Title: Root metabolites (negative-ion LC-MS) of three African bermudagrass lines with and without sting nematode infestation

Three lines of African bermudagrass (Cynodon transvaalensis) were grown in sand and either inoculated with the sting nematode (Belonolaimus longicaudatus) or left uninoculated: AB03 (susceptible), AB33 (moderately tolerant) and AB39 (tolerant). This migratory ectoparasite feeds on root tips from the soil without entering the root. Roots were collected about three months after inoculation, freeze-dried and analysed by untargeted negative-mode LC-MS.

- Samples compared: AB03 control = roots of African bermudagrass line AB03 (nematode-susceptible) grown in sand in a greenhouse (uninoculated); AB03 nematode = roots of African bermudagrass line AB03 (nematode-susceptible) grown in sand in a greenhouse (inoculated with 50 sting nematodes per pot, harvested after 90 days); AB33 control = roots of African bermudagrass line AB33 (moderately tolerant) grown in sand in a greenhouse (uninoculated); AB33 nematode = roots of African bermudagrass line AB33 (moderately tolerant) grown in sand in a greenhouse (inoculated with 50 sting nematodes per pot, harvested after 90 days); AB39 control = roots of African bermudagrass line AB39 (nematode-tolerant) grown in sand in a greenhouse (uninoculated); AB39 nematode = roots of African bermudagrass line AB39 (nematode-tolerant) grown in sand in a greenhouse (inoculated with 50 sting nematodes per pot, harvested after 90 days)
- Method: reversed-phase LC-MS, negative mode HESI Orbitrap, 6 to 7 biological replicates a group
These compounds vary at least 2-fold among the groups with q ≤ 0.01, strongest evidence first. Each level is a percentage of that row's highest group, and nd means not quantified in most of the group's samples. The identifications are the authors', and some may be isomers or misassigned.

- Ferulic acid	AB03 control = 51, AB03 nematode = 66, AB33 control = 90, AB33 nematode = 100, AB39 control = 15, AB39 nematode = 11
- Glucuronic acid or Glucuronolactone or Galacturonic acid	AB03 control = 35, AB03 nematode = 48, AB33 control = 17, AB33 nematode = 20, AB39 control = 100, AB39 nematode = 38
- Inosine	AB03 control = 76, AB03 nematode = 100, AB33 control = 21, AB33 nematode = 25, AB39 control = 40, AB39 nematode = 32
- Adenine	AB03 control = 8, AB03 nematode = 37, AB33 control = 12, AB33 nematode = 14, AB39 control = 71, AB39 nematode = 100
- 2-Oxoglutaric acid	AB03 control = 22, AB03 nematode = 13, AB33 control = 46, AB33 nematode = 100, AB39 control = 42, AB39 nematode = 25
- Homovanillic acid	AB03 control = 49, AB03 nematode = 100, AB33 control = 48, AB33 nematode = 32, AB39 control = 61, AB39 nematode = 59
- Asparagine	AB03 control = 17, AB03 nematode = 21, AB33 control = 45, AB33 nematode = 56, AB39 control = 80, AB39 nematode = 100
- Glyceraldehyde or Lactic acid	AB03 control = 100, AB03 nematode = 29, AB33 control = 20, AB33 nematode = 60, AB39 control = 21, AB39 nematode = 22
- Raffinose	AB03 control = 100, AB03 nematode = 15, AB33 control = 9, AB33 nematode = 9, AB39 control = 7, AB39 nematode = 11
- Linoleic acid	AB03 control = 98, AB03 nematode = 100, AB33 control = 55, AB33 nematode = 100, AB39 control = 35, AB39 nematode = 36
- 2,5-Dihydroxybenzoic acid	AB03 control = 45, AB03 nematode = 100, AB33 control = 57, AB33 nematode = 17, AB39 control = 47, AB39 nematode = 29
- Cysteic acid	AB03 control = 21, AB03 nematode = 100, AB33 control = 29, AB33 nematode = 9, AB39 control = 50, AB39 nematode = 51
- ADP	AB03 control = 25, AB03 nematode = 81, AB33 control = 40, AB33 nematode = 14, AB39 control = 100, AB39 nematode = 40
- Malonic acid	AB03 control = 35, AB03 nematode = 100, AB33 control = 45, AB33 nematode = 52, AB39 control = 71, AB39 nematode = 32
- 3,4-Dihydroxyphenylacetic acid	AB03 control = 65, AB03 nematode = 100, AB33 control = 33, AB33 nematode = 36, AB39 control = 36, AB39 nematode = 31
- Fumaric acid	AB03 control = 64, AB03 nematode = 100, AB33 control = 67, AB33 nematode = 94, AB39 control = 98, AB39 nematode = 24
- Aspartic acid	AB03 control = 49, AB03 nematode = 62, AB33 control = 71, AB33 nematode = 71, AB39 control = 81, AB39 nematode = 100
- 2-Phosphoglyceric acid	AB03 control = 39, AB03 nematode = 63, AB33 control = 100, AB33 nematode = 94, AB39 control = 75, AB39 nematode = 44
- Pentose	AB03 control = 61, AB03 nematode = 100, AB33 control = 76, AB33 nematode = 33, AB39 control = 88, AB39 nematode = 31
- Pyroglutamic acid or 4-Oxoproline	AB03 control = 100, AB03 nematode = 92, AB33 control = 47, AB33 nematode = 36, AB39 control = 46, AB39 nematode = 44
- Protocatechuic acid	AB03 control = 38, AB03 nematode = 88, AB33 control = 61, AB33 nematode = 48, AB39 control = 71, AB39 nematode = 100

Ferulic acid, a cell-wall phenolic, is high in AB03 and AB33 roots and low in the tolerant AB39 line. Adenine and asparagine peak in AB39, and each is highest in the inoculated AB39 plants. Raffinose is high only in uninoculated AB03 roots, and names here are putative annotations from untargeted profiling.